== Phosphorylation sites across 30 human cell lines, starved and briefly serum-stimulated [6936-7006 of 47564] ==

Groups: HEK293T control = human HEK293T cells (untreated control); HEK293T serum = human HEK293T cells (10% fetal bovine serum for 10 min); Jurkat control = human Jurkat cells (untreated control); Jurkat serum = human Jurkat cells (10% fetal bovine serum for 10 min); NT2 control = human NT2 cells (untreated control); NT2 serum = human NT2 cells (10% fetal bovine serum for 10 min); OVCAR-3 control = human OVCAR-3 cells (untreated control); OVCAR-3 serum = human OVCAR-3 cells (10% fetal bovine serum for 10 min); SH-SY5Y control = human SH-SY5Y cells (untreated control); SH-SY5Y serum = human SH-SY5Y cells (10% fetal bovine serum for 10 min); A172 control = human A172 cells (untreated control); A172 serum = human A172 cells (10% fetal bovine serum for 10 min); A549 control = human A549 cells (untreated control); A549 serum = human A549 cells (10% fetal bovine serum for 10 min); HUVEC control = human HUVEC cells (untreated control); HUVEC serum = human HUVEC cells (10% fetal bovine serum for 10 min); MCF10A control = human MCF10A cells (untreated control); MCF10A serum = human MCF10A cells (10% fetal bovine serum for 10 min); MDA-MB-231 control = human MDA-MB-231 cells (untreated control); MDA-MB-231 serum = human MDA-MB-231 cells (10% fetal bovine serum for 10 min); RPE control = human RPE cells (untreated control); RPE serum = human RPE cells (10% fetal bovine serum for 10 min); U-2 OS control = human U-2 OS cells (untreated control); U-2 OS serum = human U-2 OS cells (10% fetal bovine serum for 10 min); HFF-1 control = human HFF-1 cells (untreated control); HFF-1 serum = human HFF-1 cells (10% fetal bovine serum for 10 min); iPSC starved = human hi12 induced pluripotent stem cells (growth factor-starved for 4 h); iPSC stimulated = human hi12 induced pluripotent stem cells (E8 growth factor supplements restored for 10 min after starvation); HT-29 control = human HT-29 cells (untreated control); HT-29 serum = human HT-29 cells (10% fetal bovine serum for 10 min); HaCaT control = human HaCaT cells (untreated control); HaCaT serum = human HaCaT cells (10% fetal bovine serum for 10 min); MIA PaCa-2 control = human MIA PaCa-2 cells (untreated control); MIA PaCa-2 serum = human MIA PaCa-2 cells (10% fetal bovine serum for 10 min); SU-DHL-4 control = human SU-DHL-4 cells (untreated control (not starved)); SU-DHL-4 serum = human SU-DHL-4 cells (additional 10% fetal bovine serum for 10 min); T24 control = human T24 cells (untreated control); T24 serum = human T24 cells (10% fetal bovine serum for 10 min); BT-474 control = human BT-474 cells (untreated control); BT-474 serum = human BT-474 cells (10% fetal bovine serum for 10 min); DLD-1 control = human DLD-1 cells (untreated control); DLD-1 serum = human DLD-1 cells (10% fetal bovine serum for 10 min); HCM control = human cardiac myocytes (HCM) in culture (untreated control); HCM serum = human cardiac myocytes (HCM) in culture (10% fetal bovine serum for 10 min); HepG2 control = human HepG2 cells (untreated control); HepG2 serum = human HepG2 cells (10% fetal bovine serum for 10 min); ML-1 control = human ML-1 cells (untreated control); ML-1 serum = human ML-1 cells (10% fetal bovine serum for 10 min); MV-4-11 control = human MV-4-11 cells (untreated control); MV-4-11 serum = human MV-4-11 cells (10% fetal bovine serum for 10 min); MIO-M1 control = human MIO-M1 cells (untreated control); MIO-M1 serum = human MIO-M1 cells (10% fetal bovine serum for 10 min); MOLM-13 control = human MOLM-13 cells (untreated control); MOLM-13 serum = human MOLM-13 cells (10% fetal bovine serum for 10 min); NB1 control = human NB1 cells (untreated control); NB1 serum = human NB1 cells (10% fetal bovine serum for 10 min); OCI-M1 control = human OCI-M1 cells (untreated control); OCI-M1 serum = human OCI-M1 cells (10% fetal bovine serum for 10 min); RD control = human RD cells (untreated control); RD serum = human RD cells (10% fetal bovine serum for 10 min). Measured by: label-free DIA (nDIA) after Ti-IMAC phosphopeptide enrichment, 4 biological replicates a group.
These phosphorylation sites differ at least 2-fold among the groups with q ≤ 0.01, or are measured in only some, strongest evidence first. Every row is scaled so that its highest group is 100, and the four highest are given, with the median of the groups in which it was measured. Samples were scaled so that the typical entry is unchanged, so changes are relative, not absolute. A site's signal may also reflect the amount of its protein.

{"gene_name": "HDAC2", "residue": "S394", "protein_id": "Q92769", "name": "Histone deacetylase 2", "levels": "U-2 OS serum (100), iPSC stimulated (86), OCI-M1 serum (46), Jurkat serum (43), median of 58 (6)"}
{"gene_name": "SMAGP", "residue": "S77", "protein_id": "Q0VAQ4", "name": "Small cell adhesion glycoprotein", "levels": "RPE serum (100), MDA-MB-231 serum (92), U-2 OS serum (79), MDA-MB-231 control (58), median of 40 (8)"}
{"gene_name": "SYNRG", "residue": "S1087", "protein_id": "Q9UMZ2", "name": "Synergin gamma", "levels": "BT-474 serum (100), HT-29 control (95), BT-474 control (94), HT-29 serum (80), median of 18 (50)"}
{"gene_name": "PLEKHA5", "residue": "S937", "protein_id": "Q9HAU0", "name": "Pleckstrin homology domain-containing family A member 5", "levels": "HFF-1 serum (100), MCF10A serum (57), T24 serum (49), ML-1 serum (45), median of 52 (9)"}
{"gene_name": "RECQL5", "residue": "S727", "protein_id": "O94762", "name": "ATP-dependent DNA helicase Q5", "levels": "SU-DHL-4 control (100), SU-DHL-4 serum (89), Jurkat control (58), Jurkat serum (56), median of 60 (25)"}
{"gene_name": "DTL", "residue": "T516", "protein_id": "Q9NZJ0", "name": "Denticleless protein homolog", "levels": "NT2 control (100), Jurkat control (81), NT2 serum (78), OCI-M1 control (69), median of 50 (18)"}
{"gene_name": "DENND4C", "residue": "S1346", "protein_id": "Q5VZ89", "name": "DENN domain-containing protein 4C", "levels": "DLD-1 serum (100), HCM serum (83), HFF-1 serum (82), OVCAR-3 serum (75), median of 60 (23)"}
{"gene_name": "CAPN1", "residue": "T374", "protein_id": "P07384", "name": "Calpain-1 catalytic subunit", "levels": "HFF-1 control (100), HFF-1 serum (92), RPE control (69), RPE serum (54), median of 42 (8)"}
{"gene_name": "MCMBP", "residue": "T160", "protein_id": "Q9BTE3", "name": "Mini-chromosome maintenance complex-binding protein", "levels": "HEK293T control (100), HEK293T serum (97), iPSC starved (94), iPSC stimulated (92), median of 56 (33)"}
{"gene_name": "TRAP1", "residue": "S401", "protein_id": "Q12931", "name": "Heat shock protein 75 kDa, mitochondrial", "levels": "MCF10A control (100), MCF10A serum (93), iPSC starved (81), iPSC stimulated (69), median of 24 (26)"}
{"gene_name": "MAP3K20", "residue": "S366", "protein_id": "Q9NYL2", "name": "Mitogen-activated protein kinase kinase kinase 20", "levels": "DLD-1 control (100), MCF10A control (83), DLD-1 serum (69), RD control (67), median of 32 (7)"}
{"gene_name": "ANXA4", "residue": "S12", "protein_id": "P09525", "name": "Annexin A4", "levels": "A549 control (100), A549 serum (92), HFF-1 control (86), HFF-1 serum (79), median of 50 (12)"}
{"gene_name": "AFTPH", "residue": "S151", "protein_id": "Q6ULP2", "name": "Aftiphilin", "levels": "BT-474 serum (100), MDA-MB-231 serum (77), BT-474 control (74), MDA-MB-231 control (69), median of 56 (30)"}
{"gene_name": "NFATC3", "residue": "S165", "protein_id": "Q12968", "name": "Nuclear factor of activated T-cells, cytoplasmic 3", "levels": "Jurkat control (100), MV-4-11 serum (98), MV-4-11 control (94), Jurkat serum (76), median of 22 (6)"}
{"gene_name": "MPZL1", "residue": "S260", "protein_id": "O95297", "name": "Myelin protein zero-like protein 1", "levels": "HCM control (100), HCM serum (67), HFF-1 control (56), HFF-1 serum (51), median of 58 (14)"}
{"gene_name": "ZNRF1", "residue": "S123", "protein_id": "Q8ND25", "name": "E3 ubiquitin-protein ligase ZNRF1", "levels": "HepG2 serum (100), HepG2 control (86), HUVEC control (75), MIO-M1 serum (72), median of 60 (32)"}
{"gene_name": "HIVEP3", "residue": "S2127", "protein_id": "Q5T1R4", "name": "Transcription factor HIVEP3", "levels": "SU-DHL-4 control (100), SU-DHL-4 serum (93), RD control (52), ML-1 control (45), median of 14 (33)"}
{"gene_name": "DOCK10", "residue": "S1295", "protein_id": "Q96BY6", "name": "Dedicator of cytokinesis protein 10", "levels": "RD serum (100), HFF-1 serum (99), MV-4-11 control (74), HCM serum (71), median of 36 (20)"}
{"gene_name": "DCBLD2", "residue": "Y750", "protein_id": "Q96PD2", "name": "Discoidin, CUB and LCCL domain-containing protein 2", "levels": "HCM control (100), A172 control (63), A172 serum (50), A549 control (44), median of 32 (5)"}
{"gene_name": "TULP4", "residue": "S1374", "protein_id": "Q9NRJ4", "name": "Tubby-related protein 4", "levels": "NB1 control (100), RPE control (73), HepG2 control (65), A172 control (64), median of 56 (19)"}
{"gene_name": "NOL8", "residue": "S930", "protein_id": "Q76FK4", "name": "Nucleolar protein 8", "levels": "HaCaT serum (100), MV-4-11 serum (87), MV-4-11 control (85), MOLM-13 control (84), median of 40 (13)"}
{"gene_name": "HIVEP1", "residue": "S1036", "protein_id": "P15822", "name": "Zinc finger protein 40", "levels": "MIA PaCa-2 control (100), MIA PaCa-2 serum (96), A172 serum (73), A172 control (60), median of 56 (9)"}
{"gene_name": "ERICH1", "residue": "S339", "protein_id": "Q86X53", "name": "Glutamate-rich protein 1", "levels": "MOLM-13 control (100), MOLM-13 serum (80), SU-DHL-4 control (63), SU-DHL-4 serum (55), median of 48 (14)"}
{"gene_name": "DTL", "residue": "S485", "protein_id": "Q9NZJ0", "name": "Denticleless protein homolog", "levels": "MIO-M1 serum (100), NT2 control (90), NT2 serum (79), NB1 serum (67), median of 52 (19)"}
{"gene_name": "SEC23A", "residue": "T308", "protein_id": "Q15436", "name": "Protein transport protein Sec23A", "levels": "ML-1 control (100), HepG2 control (90), NB1 control (88), RD serum (86), median of 26 (25)"}
{"gene_name": "STARD13", "residue": "S334", "protein_id": "Q9Y3M8", "name": "StAR-related lipid transfer protein 13", "levels": "HUVEC control (100), HCM serum (84), HUVEC serum (79), MDA-MB-231 serum (77), median of 20 (31)"}
{"gene_name": "MICALL2", "residue": "S660", "protein_id": "Q8IY33", "name": "MICAL-like protein 2", "levels": "U-2 OS control (100), U-2 OS serum (99), HT-29 serum (82), HT-29 control (79), median of 52 (10)"}
{"gene_name": "AJUBA", "residue": "S104", "protein_id": "Q96IF1", "name": "LIM domain-containing protein ajuba", "levels": "HepG2 serum (100), HepG2 control (63), MDA-MB-231 serum (44), T24 control (20), median of 36 (2)"}
{"gene_name": "ROCK1", "residue": "T1180", "protein_id": "Q13464", "name": "Rho-associated protein kinase 1", "levels": "HFF-1 control (100), HFF-1 serum (96), HCM control (63), HCM serum (63), median of 38 (7)"}
{"gene_name": "RASA3", "residue": "S809", "protein_id": "Q14644", "name": "Ras GTPase-activating protein 3", "levels": "HT-29 serum (100), MOLM-13 control (77), HT-29 control (68), MOLM-13 serum (63), median of 52 (14)"}
{"gene_name": "SMARCC2", "residue": "S304", "protein_id": "Q8TAQ2", "name": "SWI/SNF complex subunit SMARCC2", "levels": "SH-SY5Y control (100), OVCAR-3 control (50), SH-SY5Y serum (42), HEK293T control (38), median of 58 (6)"}
{"gene_name": "SMARCC2", "residue": "S302", "protein_id": "Q8TAQ2", "name": "SWI/SNF complex subunit SMARCC2", "levels": "SH-SY5Y control (100), OVCAR-3 control (50), SH-SY5Y serum (42), HEK293T control (38), median of 58 (6)"}
{"gene_name": "FHDC1", "residue": "S525", "protein_id": "Q9C0D6", "name": "FH2 domain-containing protein 1", "levels": "OVCAR-3 control (100), iPSC stimulated (55), iPSC starved (55), OVCAR-3 serum (48), median of 24 (8)"}
{"gene_name": "ORC2", "residue": "T226", "protein_id": "Q13416", "name": "Origin recognition complex subunit 2", "levels": "iPSC starved (100), iPSC stimulated (89), OCI-M1 control (68), MOLM-13 control (65), median of 58 (32)"}
{"gene_name": "IVNS1ABP", "residue": "S352", "protein_id": "Q9Y6Y0", "name": "Influenza virus NS1A-binding protein", "levels": "OCI-M1 serum (100), OCI-M1 control (99), NB1 control (66), NB1 serum (57), median of 50 (5)"}
{"gene_name": "BAHCC1", "residue": "S1141", "protein_id": "Q9P281", "name": "BAH and coiled-coil domain-containing protein 1", "levels": "MV-4-11 control (100), MV-4-11 serum (99), HEK293T control (16), HEK293T serum (13), median of 46 (3)"}
{"gene_name": "TSC2", "residue": "T1462", "protein_id": "P49815", "name": "Tuberin", "levels": "HFF-1 serum (100), MIO-M1 serum (64), HCM serum (54), A172 serum (41), median of 58 (11)"}
{"gene_name": "MRTFA", "residue": "T450", "protein_id": "Q969V6", "name": "Myocardin-related transcription factor A", "levels": "HFF-1 control (100), HepG2 control (62), HaCaT control (58), HepG2 serum (55), median of 58 (20)"}
{"gene_name": "PRAG1", "residue": "S696", "protein_id": "Q86YV5", "name": "Inactive tyrosine-protein kinase PRAG1", "levels": "MIA PaCa-2 serum (100), DLD-1 control (99), ML-1 control (89), DLD-1 serum (81), median of 60 (39)"}
{"gene_name": "RGCC", "residue": "T111", "protein_id": "Q9H4X1", "name": "Regulator of cell cycle RGCC", "levels": "OVCAR-3 control (100), OVCAR-3 serum (64), SU-DHL-4 control (27), SU-DHL-4 serum (22), median of 24 (5)"}
{"gene_name": "FZD6", "residue": "S620", "protein_id": "O60353", "name": "Frizzled-6", "levels": "ML-1 serum (100), ML-1 control (88), HaCaT control (86), MCF10A control (79), median of 40 (26)"}
{"gene_name": "ITPR1", "residue": "S1598", "protein_id": "Q14643", "name": "Inositol 1,4,5-trisphosphate-gated calcium channel ITPR1", "levels": "NB1 serum (100), NB1 control (83), HCM control (72), HCM serum (46), median of 44 (6)"}
{"gene_name": "DCBLD1", "residue": "T548", "protein_id": "Q8N8Z6", "name": "Discoidin, CUB and LCCL domain-containing protein 1", "levels": "HUVEC serum (100), HUVEC control (91), DLD-1 control (52), HFF-1 control (39), median of 34 (5)"}
{"gene_name": "RICTOR", "residue": "S1313", "protein_id": "Q6R327", "name": "Rapamycin-insensitive companion of mTOR", "levels": "HCM control (100), ML-1 control (61), RD control (43), NB1 control (42), median of 50 (12)"}
{"gene_name": "AHNAK", "residue": "S5332", "protein_id": "Q09666", "name": "Neuroblast differentiation-associated protein AHNAK", "levels": "HFF-1 serum (100), T24 control (89), HFF-1 control (73), MIO-M1 serum (64), median of 58 (14)"}
{"gene_name": "PHLDB1", "residue": "S555", "protein_id": "Q86UU1", "name": "Pleckstrin homology-like domain family B member 1", "levels": "HCM control (100), HCM serum (66), HUVEC serum (60), HUVEC control (58), median of 30 (22)"}
{"gene_name": "OSBPL6", "residue": "S344", "protein_id": "Q9BZF3", "name": "Oxysterol-binding protein-related protein 6", "levels": "MCF10A serum (100), MCF10A control (76), OCI-M1 serum (75), RD serum (70), median of 32 (24)"}
{"gene_name": "CDC42SE2", "residue": "S27", "protein_id": "Q9NRR3", "name": "CDC42 small effector protein 2", "levels": "HCM control (100), MIO-M1 serum (97), ML-1 serum (89), RPE serum (71), median of 46 (11)"}
{"gene_name": "NCL", "residue": "T121", "protein_id": "P19338", "name": "Nucleolin", "levels": "iPSC starved (100), HaCaT control (94), DLD-1 control (89), DLD-1 serum (85), median of 60 (41)"}
{"gene_name": "KIF21A", "residue": "S1271", "protein_id": "Q7Z4S6", "name": "Kinesin-like protein KIF21A", "levels": "SH-SY5Y serum (100), SH-SY5Y control (99), NB1 control (74), NB1 serum (69), median of 32 (8)"}
{"gene_name": "TET2", "residue": "S75", "protein_id": "Q6N021", "name": "Methylcytosine dioxygenase TET2", "levels": "NB1 serum (100), NB1 control (99), MOLM-13 serum (65), MOLM-13 control (61), median of 58 (8)"}
{"gene_name": "CBLB", "residue": "S886", "protein_id": "Q13191", "name": "E3 ubiquitin-protein ligase CBL-B", "levels": "OVCAR-3 serum (100), OVCAR-3 control (72), MIO-M1 serum (60), HUVEC serum (49), median of 26 (20)"}
{"gene_name": "AHNAK", "residue": "S819", "protein_id": "Q09666", "name": "Neuroblast differentiation-associated protein AHNAK", "levels": "MIO-M1 serum (100), HFF-1 serum (94), HFF-1 control (85), HCM serum (77), median of 54 (16)"}
{"gene_name": "RPS6KB1", "residue": "S427", "protein_id": "P23443", "name": "Ribosomal protein S6 kinase beta-1", "levels": "BT-474 serum (100), BT-474 control (77), HCM serum (66), A172 serum (57), median of 60 (15)"}
{"gene_name": "SVIL", "residue": "S644", "protein_id": "O95425", "name": "Supervillin", "levels": "HCM control (100), HCM serum (97), RPE control (46), RPE serum (36), median of 30 (5)"}
{"gene_name": "AHNAK", "residue": "S1286", "protein_id": "Q09666", "name": "Neuroblast differentiation-associated protein AHNAK", "levels": "T24 serum (100), T24 control (93), MIO-M1 control (54), MIO-M1 serum (36), median of 30 (4)"}
{"gene_name": "USP43", "residue": "S818", "protein_id": "Q70EL4", "name": "Ubiquitin carboxyl-terminal hydrolase 43", "levels": "OVCAR-3 control (100), OVCAR-3 serum (80), MCF10A serum (50), MCF10A control (16), median of 20 (6)"}
{"gene_name": "ZNF609", "residue": "S578", "protein_id": "O15014", "name": "Zinc finger protein 609", "levels": "SH-SY5Y control (100), NT2 control (86), SH-SY5Y serum (84), OVCAR-3 control (71), median of 60 (29)"}
{"gene_name": "NUP153", "residue": "S614", "protein_id": "P49790", "name": "Nuclear pore complex protein Nup153", "levels": "HFF-1 serum (100), T24 serum (94), HaCaT serum (67), OVCAR-3 serum (67), median of 58 (13)"}
{"gene_name": "ASH1L", "residue": "S918", "protein_id": "Q9NR48", "name": "Histone-lysine N-methyltransferase ASH1L", "levels": "NB1 control (100), NB1 serum (99), HEK293T serum (83), SH-SY5Y serum (72), median of 46 (25)"}
{"gene_name": "FGD1", "residue": "S48", "protein_id": "P98174", "name": "FYVE, RhoGEF and PH domain-containing protein 1", "levels": "HFF-1 control (100), HFF-1 serum (86), RPE control (75), MCF10A control (70), median of 48 (29)"}
{"gene_name": "BRWD1", "residue": "S701", "protein_id": "Q9NSI6", "name": "Bromodomain and WD repeat-containing protein 1", "levels": "iPSC stimulated (100), iPSC starved (87), MIA PaCa-2 control (50), NT2 control (38), median of 26 (3)"}
{"gene_name": "PLEKHO1", "residue": "S239", "protein_id": "Q53GL0", "name": "Pleckstrin homology domain-containing family O member 1", "levels": "NB1 control (100), NB1 serum (92), HCM serum (73), HCM control (71), median of 38 (16)"}
{"gene_name": "ANK3", "residue": "S934", "protein_id": "Q12955", "name": "Ankyrin-3", "levels": "HCM control (100), HCM serum (100), BT-474 control (22), iPSC starved (13), median of 28 (4)"}
{"gene_name": "COBL", "residue": "S574", "protein_id": "O75128", "name": "Protein cordon-bleu", "levels": "MCF10A control (100), MCF10A serum (62), HaCaT serum (40), NT2 serum (25), median of 24 (12)"}
{"gene_name": "KIF7", "residue": "S1289", "protein_id": "Q2M1P5", "name": "Kinesin-like protein KIF7", "levels": "T24 serum (100), HEK293T control (56), Jurkat control (54), U-2 OS control (49), median of 34 (14)"}
{"gene_name": "MAP4", "residue": "S14", "protein_id": "P27816", "name": "Microtubule-associated protein 4", "levels": "HUVEC serum (100), HFF-1 serum (99), U-2 OS serum (93), HUVEC control (91), median of 60 (25)"}
{"gene_name": "HMOX1", "residue": "S229", "protein_id": "P09601", "name": "Heme oxygenase 1", "levels": "HCM control (100), A549 control (99), A549 serum (95), HCM serum (94), median of 46 (9)"}
{"gene_name": "ADNP", "residue": "S709", "protein_id": "Q9H2P0", "name": "Activity-dependent neuroprotector homeobox protein", "levels": "HT-29 control (100), HT-29 serum (100), BT-474 serum (92), NB1 serum (81), median of 60 (50)"}
{"gene_name": "ARHGAP5", "residue": "S968", "protein_id": "Q13017", "name": "Rho GTPase-activating protein 5", "levels": "MIA PaCa-2 serum (100), MIA PaCa-2 control (78), MCF10A serum (65), DLD-1 serum (62), median of 56 (11)"}
{"gene_name": "GPS2", "residue": "S134", "protein_id": "Q13227", "name": "G protein pathway suppressor 2", "levels": "iPSC starved (100), SH-SY5Y control (99), iPSC stimulated (88), RPE control (83), median of 60 (45)"}